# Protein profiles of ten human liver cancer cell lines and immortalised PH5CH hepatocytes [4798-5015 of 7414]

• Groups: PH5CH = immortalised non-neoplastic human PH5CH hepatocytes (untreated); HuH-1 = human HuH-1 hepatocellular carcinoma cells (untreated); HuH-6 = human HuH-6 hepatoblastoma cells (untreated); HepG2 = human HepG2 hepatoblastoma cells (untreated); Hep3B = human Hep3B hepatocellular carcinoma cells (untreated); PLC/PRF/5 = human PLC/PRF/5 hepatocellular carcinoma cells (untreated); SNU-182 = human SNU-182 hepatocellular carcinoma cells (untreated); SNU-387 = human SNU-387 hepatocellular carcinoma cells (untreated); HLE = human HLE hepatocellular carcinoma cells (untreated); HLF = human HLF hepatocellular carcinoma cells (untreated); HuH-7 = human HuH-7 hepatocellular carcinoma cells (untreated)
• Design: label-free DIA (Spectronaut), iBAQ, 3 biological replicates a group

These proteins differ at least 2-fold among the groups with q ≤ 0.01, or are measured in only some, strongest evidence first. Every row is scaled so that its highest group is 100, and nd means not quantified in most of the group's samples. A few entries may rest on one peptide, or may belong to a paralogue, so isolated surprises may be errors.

gene	accession	description	PH5CH	HuH-1	HuH-6	HepG2	Hep3B	PLC/PRF/5	SNU-182	SNU-387	HLE	HLF	HuH-7
NOL9	Q5SY16	Polynucleotide 5'-hydroxyl-kinase NOL9	59	82	100	71	70	60	58	33	76	71	54
RPIA	P49247	Ribose-5-phosphate isomerase	70	53	59	100	41	36	32	49	38	34	35
ZER1	Q7Z7L7	Protein zer-1 homolog	60	21	21	45	57	8	100	nd	nd	16	35
THAP4	Q8WY91	Peroxynitrite isomerase THAP4	69	67	100	94	24	8	19	38	33	65	52
TDRKH	Q9Y2W6	Tudor and KH domain-containing protein	45	98	78	22	41	76	100	31	64	60	21
ST18	O60284	Suppression of tumorigenicity 18 protein	7	80	77	17	nd	32	100	16	nd	50	nd
DCAF10	Q5QP82	DDB1- and CUL4-associated factor 10	5	20	72	14	31	27	64	54	16	20	100
TRMT10C	Q7L0Y3	tRNA methyltransferase 10 homolog C	74	100	86	75	59	82	82	39	43	36	61
STIM2	Q9P246	Stromal interaction molecule 2	75	32	23	30	100	38	43	6	48	72	63
UBE2A	P49459	Ubiquitin-conjugating enzyme E2 A	82	52	42	24	40	44	95	51	100	63	50
MAT1A	Q00266	S-adenosylmethionine synthase isoform type-1	37	57	37	100	29	71	47	27	71	73	45
PPM1L	Q5SGD2	Protein phosphatase 1L	16	40	nd	14	56	49	100	nd	nd	nd	78
BROX	Q5VW32	BRO1 domain-containing protein BROX	63	71	37	25	60	100	55	100	30	50	68
NIFK	Q9BYG3	MKI67 FHA domain-interacting nucleolar phosphoprotein	58	78	91	100	55	70	55	26	71	78	52
ARG1	P05089	Arginase-1	17	12	12	20	19	13	10	13	29	14	100
UBA2	Q9UBT2	SUMO-activating enzyme subunit 2	53	82	38	81	87	91	100	64	88	97	74
RAP1A	P62834	Ras-related protein Rap-1A	33	61	60	39	38	39	54	100	50	48	48
HDGF	P51858	Hepatoma-derived growth factor	54	100	53	42	84	70	34	52	42	54	76
VBP1	P61758	Prefoldin subunit 3	52	73	52	42	43	70	57	77	98	100	50
FAM32A	Q9Y421	Protein FAM32A	100	29	50	68	67	26	54	44	47	49	60
COMMD9	Q9P000	COMM domain-containing protein 9	100	27	32	24	60	12	40	72	89	33	27
TTC27	Q6P3X3	Tetratricopeptide repeat protein 27	73	95	100	84	60	86	63	45	85	70	38
ATM	Q13315	Serine-protein kinase ATM	35	86	28	100	34	57	39	61	67	45	56
SLC38A9	Q8NBW4	Neutral amino acid transporter 9	15	33	100	33	29	31	70	14	44	47	30
HSPA1L	P34931	Heat shock 70 kDa protein 1-like	100	36	28	44	22	44	32	nd	50	49	44
CSTF2T	Q9H0L4	Cleavage stimulation factor subunit 2 tau variant	64	41	20	30	100	30	30	38	44	44	35
DDX20	Q9UHI6	Probable ATP-dependent RNA helicase DDX20	61	98	88	69	54	38	66	54	100	93	75
ERC2	O15083	ERC protein 2	nd	18	31	21	nd	39	nd	46	100	79	nd
BRMS1L	Q5PSV4	Breast cancer metastasis-suppressor 1-like protein	48	82	56	100	17	81	67	nd	29	33	34
MTR	Q99707	Methionine synthase	81	47	88	44	82	35	100	75	70	73	67
DUSP12	Q9UNI6	Dual specificity protein phosphatase 12	77	98	76	45	83	62	54	55	100	97	60
PCDHB2	Q9Y5E7	Protocadherin beta-2	nd	nd	nd	22	54	nd	nd	nd	100	82	97
TTI2	Q6NXR4	TELO2-interacting protein 2	94	48	49	64	100	51	41	45	90	93	62
FGD5	Q6ZNL6	FYVE, RhoGEF and PH domain-containing protein 5	nd	53	62	15	nd	30	100	nd	15	18	44
CLPX	O76031	ATP-dependent clpX-like chaperone, mitochondrial	47	100	76	61	69	62	52	41	42	33	67
GPN3	Q9UHW5	GPN-loop GTPase 3	59	51	57	36	63	40	58	26	100	78	42
PGAM5	Q96HS1	Serine/threonine-protein phosphatase PGAM5, mitochondrial	42	34	76	69	82	100	37	36	48	78	51
TELO2	Q9Y4R8	Telomere length regulation protein TEL2 homolog	99	33	42	39	89	26	59	43	100	81	50
CYC1	P08574	Cytochrome c1, heme protein, mitochondrial	62	100	48	64	52	30	62	25	62	31	41
CTNNA2	P26232	Catenin alpha-2	27	15	12	29	18	14	23	100	21	25	9
PTPN21	Q16825	Tyrosine-protein phosphatase non-receptor type 21	11	nd	100	nd	nd	20	47	nd	nd	3	20
CEP131	Q9UPN4	Centrosomal protein of 131 kDa	22	33	38	35	47	25	20	46	100	51	26
ARL6IP4	Q66PJ3	ADP-ribosylation factor-like protein 6-interacting protein 4	91	24	64	100	44	71	66	63	47	81	60
CHAMP1	Q96JM3	Chromosome alignment-maintaining phosphoprotein 1	70	50	58	50	100	49	77	59	27	41	55
PSMD9	O00233	26S proteasome non-ATPase regulatory subunit 9	78	100	54	37	39	52	37	72	73	66	33
EDRF1	Q3B7T1	Erythroid differentiation-related factor 1	100	31	69	28	40	32	43	57	39	36	29
HEMK2	Q9Y5N5	Methyltransferase HEMK2	45	44	78	66	33	84	100	7	63	90	11
ARF4	P18085	ADP-ribosylation factor 4	33	49	79	67	42	80	85	100	29	40	59
TSEN34	Q9BSV6	tRNA-splicing endonuclease subunit Sen34	47	42	30	42	44	45	44	28	72	100	35
PKIB	Q9C010	cAMP-dependent protein kinase inhibitor beta	nd	77	nd	nd	100	10	nd	nd	nd	nd	14
NEU3	Q9UQ49	Sialidase-3	nd	20	38	33	nd	23	nd	100	49	36	14
WDR73	Q6P4I2	Integrator complex assembly factor WDR73	27	60	100	39	32	26	47	19	70	69	43
GLIPR1	P48060	Glioma pathogenesis-related protein 1	39	36	nd	9	nd	nd	52	37	100	90	10
ARRDC1	Q8N5I2	Arrestin domain-containing protein 1	38	50	30	57	100	65	38	88	13	24	66
FAP	Q12884	Prolyl endopeptidase FAP	nd	7	9	27	nd	nd	100	16	nd	nd	27
APTX	Q7Z2E3	Aprataxin	36	60	93	100	34	70	62	64	30	34	40
GNA14	O95837	Guanine nucleotide-binding protein subunit alpha-14	25	27	43	30	33	14	35	100	25	25	27
HSPB6	O14558	Heat shock protein beta-6	92	nd	nd	nd	nd	nd	100	92	nd	nd	12
ATL2	Q8NHH9	Atlastin-2	39	74	65	77	40	100	67	64	41	45	69
KIF5B	P33176	Kinesin-1 heavy chain	95	50	48	74	49	69	75	100	71	72	73
TBC1D13	Q9NVG8	TBC1 domain family member 13	50	77	86	70	56	50	100	56	30	30	58
RBM4B	Q9BQ04	RNA-binding protein 4B	53	46	45	45	100	37	61	44	58	48	62
PTPN1	P18031	Tyrosine-protein phosphatase non-receptor type 1	70	52	41	61	27	38	100	52	43	69	38
SFXN4	Q6P4A7	Sideroflexin-4	19	54	89	100	70	48	68	27	55	28	39
TNFAIP3	P21580	Tumor necrosis factor alpha-induced protein 3	15	23	30	100	21	20	24	28	nd	6	29
DNAJC1	Q96KC8	DnaJ homolog subfamily C member 1	35	70	58	47	44	93	51	69	56	52	100
PPP6C	O00743	Serine/threonine-protein phosphatase 6 catalytic subunit	69	55	53	39	100	64	53	78	58	55	78
MICU2	Q8IYU8	Calcium uptake protein 2, mitochondrial	80	100	49	62	67	43	48	18	51	23	80
KIF18B	Q86Y91	Kinesin-like protein KIF18B	94	68	77	20	95	48	14	81	60	100	79
CDC42EP3	Q9UKI2	Cdc42 effector protein 3	47	nd	8	nd	nd	nd	100	66	12	14	nd
MED27	Q6P2C8	Mediator of RNA polymerase II transcription subunit 27	67	64	100	78	52	46	77	23	83	78	77
METTL9	Q9H1A3	Protein-L-histidine N-pros-methyltransferase	56	43	33	100	90	99	43	39	75	73	55
SELENOM	Q8WWX9	Selenoprotein M	35	nd	16	nd	47	49	94	100	9	7	97
MDFIC	Q9P1T7	MyoD family inhibitor domain-containing protein	14	nd	nd	nd	32	nd	32	99	33	26	100
CEP43	O95684	Centrosomal protein 43	54	38	44	37	76	37	81	76	72	78	100
BUB1	O43683	Mitotic checkpoint serine/threonine-protein kinase BUB1	100	47	85	34	66	44	29	36	73	66	82
PHF23	Q9BUL5	PHD finger protein 23	86	100	50	79	92	67	29	41	51	55	61
MRPS9	P82933	Small ribosomal subunit protein uS9m	67	73	81	100	41	55	55	33	46	45	53
MARK1	Q9P0L2	Serine/threonine-protein kinase MARK1	79	34	40	24	67	80	100	51	44	43	62
UQCR10	Q9UDW1	Cytochrome b-c1 complex subunit 9	56	100	48	88	38	38	58	34	44	43	43
GATB	O75879	Glutamyl-tRNA(Gln) amidotransferase subunit B, mitochondrial	61	63	67	95	92	100	48	37	89	90	75
SSB	P05455	Lupus La protein	39	89	98	100	41	95	82	46	39	45	79
NSFL1C	Q9UNZ2	NSFL1 cofactor p47	58	35	88	49	39	32	36	61	100	67	90
PRKD2	Q9BZL6	Serine/threonine-protein kinase D2	53	47	37	22	100	73	91	47	95	95	60
GNPDA1	P46926	Glucosamine-6-phosphate deaminase 1	38	66	88	48	46	79	61	43	100	62	29
RBMS3	Q6XE24	RNA-binding motif, single-stranded-interacting protein 3	nd	nd	nd	nd	nd	nd	5	100	10	nd	nd
CHCHD7	Q9BUK0	Coiled-coil-helix-coiled-coil-helix domain-containing protein 7	55	30	85	100	23	58	89	15	44	26	26
NADK	O95544	NAD kinase	25	42	100	75	64	48	51	31	41	44	35
TYSND1	Q2T9J0	Peroxisomal leader peptide-processing protease	75	32	20	54	35	100	37	nd	17	9	nd
SPP1	P10451	Osteopontin	nd	100	nd	11	nd	nd	nd	nd	16	nd	nd
SNCG	O76070	Gamma-synuclein	23	nd	10	nd	26	nd	100	28	8	nd	nd
KCTD9	Q7L273	BTB/POZ domain-containing protein KCTD9	97	26	22	19	19	44	14	17	53	100	83
SMAP2	Q8WU79	Stromal membrane-associated protein 2	56	59	44	86	47	58	33	75	64	61	100
CANX	P27824	Calnexin	39	62	71	60	33	100	77	74	67	51	75
ELP3	Q9H9T3	Elongator complex protein 3	55	67	62	100	49	68	35	40	70	55	96
ATF3	P18847	Cyclic AMP-dependent transcription factor ATF-3	13	13	100	11	15	nd	34	nd	18	23	17
EPS15L1	Q9UBC2	Epidermal growth factor receptor substrate 15-like 1	72	42	41	47	57	37	57	100	48	41	56
NFKBIL1	Q9UBC1	NF-kappa-B inhibitor-like protein 1	nd	21	59	57	100	34	nd	nd	10	4	nd
DPF2	Q92785	Zinc finger protein ubi-d4	41	38	71	65	57	47	58	50	100	83	58
OLFML3	Q9NRN5	Olfactomedin-like protein 3	nd	nd	63	28	100	nd	35	78	nd	nd	87
EBNA1BP2	Q99848	Probable rRNA-processing protein EBP2	64	56	60	61	39	43	100	49	68	58	57
SLC25A32	Q9H2D1	Solute carrier family 25 member 32	100	66	61	29	25	39	37	32	32	31	24
CGGBP1	Q9UFW8	CGG triplet repeat-binding protein 1	75	44	46	46	54	31	33	100	57	48	65
DGKA	P23743	Diacylglycerol kinase alpha	77	27	55	48	37	100	48	29	68	83	47
ST7	Q9NRC1	Suppressor of tumorigenicity 7 protein	76	23	25	25	12	70	46	100	46	41	50
JMJD6	Q6NYC1	Bifunctional arginine demethylase and lysyl-hydroxylase JMJD6	43	93	59	55	53	50	42	26	100	80	59
ICOSLG	O75144	ICOS ligand	53	nd	100	28	25	12	nd	29	8	nd	43
DDX51	Q8N8A6	ATP-dependent RNA helicase DDX51	59	100	87	53	46	42	45	30	65	53	40
FBXO30	Q8TB52	F-box only protein 30	28	36	100	49	22	43	43	53	40	54	35
ZNF169	Q14929	Zinc finger protein 169	41	18	38	11	nd	26	40	100	32	49	30
SETDB1	Q15047	Histone-lysine N-methyltransferase SETDB1	62	53	81	23	100	33	48	22	53	68	31
LSG1	Q9H089	Large subunit GTPase 1 homolog	100	99	86	58	100	40	48	59	44	44	72
PHACTR2	O75167	Phosphatase and actin regulator 2	36	86	83	54	74	100	19	27	24	42	87
CA8	P35219	Carbonic anhydrase-related protein	15	nd	nd	nd	nd	nd	100	nd	11	nd	nd
PPM1M	Q96MI6	Protein phosphatase 1M	51	27	32	68	32	50	100	24	73	85	19
GNAS	P63092	Guanine nucleotide-binding protein G(s) subunit alpha isoforms short	73	44	45	45	67	52	40	54	49	52	100
CXCL16	Q9H2A7	C-X-C motif chemokine 16	nd	52	nd	31	43	100	nd	nd	nd	nd	30
SAE1	Q9UBE0	SUMO-activating enzyme subunit 1	57	82	44	84	97	95	100	68	84	90	80
PRPF39	Q86UA1	Pre-mRNA-processing factor 39	63	64	58	54	66	41	88	100	34	24	61
CTU1	Q7Z7A3	Cytoplasmic tRNA 2-thiolation protein 1	28	100	26	37	25	44	26	24	41	56	45
PTGES3	Q15185	Prostaglandin E synthase 3	34	100	57	39	47	68	35	24	70	50	35
LRRC47	Q8N1G4	Leucine-rich repeat-containing protein 47	36	37	100	52	37	65	50	84	58	41	39
FAM117B	Q6P1L5	Protein FAM117B	59	21	49	50	49	94	100	32	38	37	35
TTC7B	Q86TV6	Tetratricopeptide repeat protein 7B	7	nd	nd	nd	nd	nd	100	7	nd	nd	nd
ANGPTL2	Q9UKU9	Angiopoietin-related protein 2	nd	nd	nd	nd	nd	7	nd	100	nd	nd	nd
OXSR1	O95747	Serine/threonine-protein kinase OSR1	45	71	75	76	40	45	100	85	56	58	83
GJB1	P08034	Gap junction beta-1 protein	nd	100	22	60	29	92	nd	nd	nd	nd	37
RNPEP	Q9H4A4	Aminopeptidase B	49	50	62	47	48	72	100	71	28	37	43
MCAT	Q8IVS2	Malonyl-CoA-acyl carrier protein transacylase, mitochondrial	48	47	58	100	41	31	24	28	51	46	25
NUDT12	Q9BQG2	NAD-capped RNA hydrolase NUDT12	28	47	21	nd	45	35	29	100	45	40	52
USP7	Q93009	Ubiquitin carboxyl-terminal hydrolase 7	35	44	58	100	41	43	32	28	33	48	35
MED28	Q9H204	Mediator of RNA polymerase II transcription subunit 28	100	24	37	42	74	17	40	14	38	33	53
SEPSECS	Q9HD40	O-phosphoseryl-tRNA(Sec) selenium transferase	18	23	38	30	100	81	22	nd	21	26	77
CERS5	Q8N5B7	Ceramide synthase 5	52	28	98	100	26	84	97	62	91	88	60
ANO10	Q9NW15	Anoctamin-10	48	68	83	49	25	100	57	95	69	91	70
FASTKD1	Q53R41	FAST kinase domain-containing protein 1, mitochondrial	49	95	89	100	37	31	73	31	13	52	10
ZC3H8	Q8N5P1	Zinc finger CCCH domain-containing protein 8	78	62	100	59	29	51	45	19	40	24	56
BOD1L1	Q8NFC6	Biorientation of chromosomes in cell division protein 1-like 1	100	35	38	66	99	51	65	62	93	100	98
SORCS1	Q8WY21	VPS10 domain-containing receptor SorCS1	20	nd	100	43	64	95	84	25	17	30	53
UBE3C	Q15386	Ubiquitin-protein ligase E3C	72	87	81	42	33	97	94	100	37	50	53
NBEAL1	Q6ZS30	Neurobeachin-like protein 1	24	35	19	55	65	100	22	33	26	49	95
GARS1	P41250	Glycine--tRNA ligase	50	52	81	56	100	98	64	80	65	61	43
NUPR1	O60356	Nuclear protein 1	nd	26	15	9	100	41	6	21	nd	nd	nd
RNF181	Q9P0P0	E3 ubiquitin-protein ligase RNF181	76	28	14	19	90	9	44	100	77	15	66
EPC1	Q9H2F5	Enhancer of polycomb homolog 1	100	74	53	44	67	24	25	44	29	28	60
TMPRSS9	Q7Z410	Transmembrane protease serine 9	nd	62	76	100	nd	nd	nd	81	24	23	45
SP110	Q9HB58	Sp110 nuclear body protein	20	12	nd	78	14	6	nd	100	20	82	nd
HIVEP2	P31629	Transcription factor HIVEP2	30	30	nd	nd	11	30	47	100	17	48	23
PPP1R10	Q96QC0	Serine/threonine-protein phosphatase 1 regulatory subunit 10	65	100	57	53	69	77	55	29	63	75	60
PATZ1	Q9HBE1	POZ-, AT hook-, and zinc finger-containing protein 1	60	57	47	68	100	21	48	19	55	74	68
PTPN9	P43378	Tyrosine-protein phosphatase non-receptor type 9	66	75	46	33	31	34	100	96	26	27	33
GXYLT2	A0PJZ3	Glucoside xylosyltransferase 2	12	nd	23	nd	nd	nd	55	100	nd	nd	nd
MAFG	O15525	Transcription factor MafG	100	57	66	45	43	45	55	79	38	38	48
GDI2	P50395	Rab GDP dissociation inhibitor beta	48	75	100	73	50	99	56	100	64	69	68
MAP2K2	P36507	Dual specificity mitogen-activated protein kinase kinase 2	56	65	39	51	100	79	56	89	45	49	63
SASH1	O94885	SAM and SH3 domain-containing protein 1	9	17	nd	23	41	43	48	nd	59	100	33
DIPK1A	Q5T7M9	Divergent protein kinase domain 1A	nd	56	nd	55	32	100	19	85	nd	nd	25
NCAPG2	Q86XI2	Condensin-2 complex subunit G2	84	79	100	39	92	51	18	67	94	99	54
SRPRB	Q9Y5M8	Signal recognition particle receptor subunit beta	43	62	61	86	53	100	76	47	46	48	55
STK11IP	Q8N1F8	Serine/threonine-protein kinase 11-interacting protein	100	34	36	62	13	65	20	14	53	92	45
DAP3	P51398	Small ribosomal subunit protein mS29	54	78	70	100	46	59	50	43	50	57	48
PCDH1	Q08174	Protocadherin-1	nd	13	nd	nd	nd	nd	48	100	nd	nd	nd
HSD17B4	P51659	Peroxisomal multifunctional enzyme type 2	37	62	88	83	73	100	51	91	73	55	87
SNX15	Q9NRS6	Sorting nexin-15	76	63	62	59	57	83	40	79	89	100	76
ZNF280C	Q8ND82	Zinc finger protein 280C	54	43	28	32	18	14	30	73	100	68	41
MZT2A	Q6P582	Mitotic-spindle organizing protein 2A	70	69	100	84	24	31	14	nd	12	17	96
BAG6	P46379	Large proline-rich protein BAG6	83	50	65	57	100	49	58	63	58	58	44
MYO9B	Q13459	Unconventional myosin-IXb	64	34	37	28	48	25	59	100	56	68	66
IFT74	Q96LB3	Intraflagellar transport protein 74 homolog	59	nd	57	6	nd	57	74	85	90	100	7
CLP1	Q92989	Polyribonucleotide 5'-hydroxyl-kinase Clp1	54	67	71	52	93	76	55	32	74	63	100
ATG4B	Q9Y4P1	Cysteine protease ATG4B	95	46	95	100	74	40	90	70	53	53	92
ITGAE	P38570	Integrin alpha-E	31	41	44	100	36	48	34	26	25	31	40
PPM1A	P35813	Protein phosphatase 1A	54	100	48	54	66	62	74	68	39	44	78
LYN	P07948	Tyrosine-protein kinase Lyn	36	85	51	41	50	100	31	33	42	37	33
ZBTB7B	O15156	Zinc finger and BTB domain-containing protein 7B	nd	77	100	nd	52	9	nd	nd	nd	nd	nd
TFPI2	P48307	Tissue factor pathway inhibitor 2	19	nd	nd	nd	nd	nd	100	nd	19	13	nd
GPR39	O43194	G-protein coupled receptor 39	68	18	58	nd	18	100	nd	68	73	51	22
PLCL2	Q9UPR0	Inactive phospholipase C-like protein 2	5	18	nd	nd	nd	nd	nd	100	nd	51	nd
PCBD1	P61457	Pterin-4-alpha-carbinolamine dehydratase	100	75	49	35	33	20	17	21	86	32	41
MYO5C	Q9NQX4	Unconventional myosin-Vc	56	42	48	50	100	62	28	65	20	17	25
LRRC28	Q86X40	Leucine-rich repeat-containing protein 28	33	100	25	23	36	92	nd	nd	57	55	96
ADPGK	Q9BRR6	ADP-dependent glucokinase	25	56	100	71	56	87	89	25	34	42	62
HOXB6	P17509	Homeobox protein Hox-B6	nd	nd	100	nd	nd	nd	nd	12	nd	nd	nd
UBA3	Q8TBC4	NEDD8-activating enzyme E1 catalytic subunit	42	69	59	60	50	74	98	92	100	80	62
TBC1D17	Q9HA65	TBC1 domain family member 17	38	51	43	35	73	100	76	81	48	44	86
FAM53C	Q9NYF3	Protein FAM53C	61	nd	39	36	21	nd	nd	100	nd	nd	72
RAPGEF2	Q9Y4G8	Rap guanine nucleotide exchange factor 2	52	41	33	52	53	50	18	61	87	51	100
LSM14B	Q9BX40	Protein LSM14 homolog B	85	42	100	62	64	40	60	53	82	77	63
SAC3D1	A6NKF1	SAC3 domain-containing protein 1	44	51	39	80	76	100	21	19	39	57	24
FER	P16591	Tyrosine-protein kinase Fer	7	nd	19	100	9	35	32	39	17	23	11
ATP5PB	P24539	ATP synthase peripheral stalk subunit b, mitochondrial	37	70	64	100	49	58	59	38	47	51	60
HLA-H	P01893	Putative HLA class I histocompatibility antigen, alpha chain H	12	14	nd	45	8	23	13	100	55	93	4
MRPL37	Q9BZE1	Large ribosomal subunit protein mL37	42	79	71	100	48	66	50	51	59	51	47
AK2	P54819	Adenylate kinase 2, mitochondrial	39	60	54	89	50	52	68	100	58	47	33
TMEM41B	Q5BJD5	Transmembrane protein 41B	47	40	100	40	93	34	74	50	56	50	47
RAB3IP	Q96QF0	Rab-3A-interacting protein	29	33	54	27	88	100	34	nd	65	64	58
NOM1	Q5C9Z4	Nucleolar MIF4G domain-containing protein 1	77	100	91	80	46	67	87	45	37	34	49
ELF1	P32519	ETS-related transcription factor Elf-1	43	42	78	100	99	43	32	54	35	24	81
TEFM	Q96QE5	Transcription elongation factor, mitochondrial	74	57	73	100	68	72	51	14	39	54	21
TENM3	Q9P273	Teneurin-3	nd	32	33	30	nd	41	18	3	47	100	75
SH3BP5	O60239	SH3 domain-binding protein 5	9	nd	64	nd	nd	nd	100	22	21	28	nd
FARS2	O95363	Phenylalanine--tRNA ligase, mitochondrial	64	69	48	100	66	29	41	43	68	64	26
PPP1R21	Q6ZMI0	Protein phosphatase 1 regulatory subunit 21	42	35	87	63	72	71	100	82	68	76	36
UBAP1	Q9NZ09	Ubiquitin-associated protein 1	54	33	38	22	62	52	51	100	61	34	51
RFT1	Q96AA3	Man(5)GlcNAc(2)-PP-dolichol translocation protein RFT1	38	56	79	69	70	66	100	29	64	44	46
NAV3	Q8IVL0	Neuron navigator 3	62	nd	100	19	25	nd	20	75	51	39	43
NAF1	Q96HR8	H/ACA ribonucleoprotein complex non-core subunit NAF1	51	69	60	56	25	38	17	19	70	100	37
VHL	P40337	von Hippel-Lindau disease tumor suppressor	60	35	36	25	46	35	43	100	50	41	49
SKIC2	Q15477	Superkiller complex protein 2	34	59	40	59	56	74	75	100	69	53	43
ANKIB1	Q9P2G1	Ankyrin repeat and IBR domain-containing protein 1	80	25	10	12	15	44	81	100	40	43	11
C1orf226	A1L170	Uncharacterized protein C1orf226	nd	nd	100	97	37	59	nd	45	nd	nd	15
ANXA7	P20073	Annexin A7	79	100	89	64	46	87	48	93	95	87	54
ADAM17	P78536	Disintegrin and metalloproteinase domain-containing protein 17	61	42	18	60	45	74	31	100	92	69	62
S100PBP	Q96BU1	S100P-binding protein	32	9	100	nd	50	nd	43	nd	42	42	20
MRAS	O14807	Ras-related protein M-Ras	14	nd	nd	31	39	nd	100	43	nd	nd	nd
ARHGAP8	P85298	Rho GTPase-activating protein 8	nd	nd	100	nd	42	nd	18	nd	nd	nd	nd
LRRC14	Q15048	Leucine-rich repeat-containing protein 14	85	64	80	32	15	16	100	38	40	22	72
GAPVD1	Q14C86	GTPase-activating protein and VPS9 domain-containing protein 1	95	85	93	58	85	92	100	75	51	43	90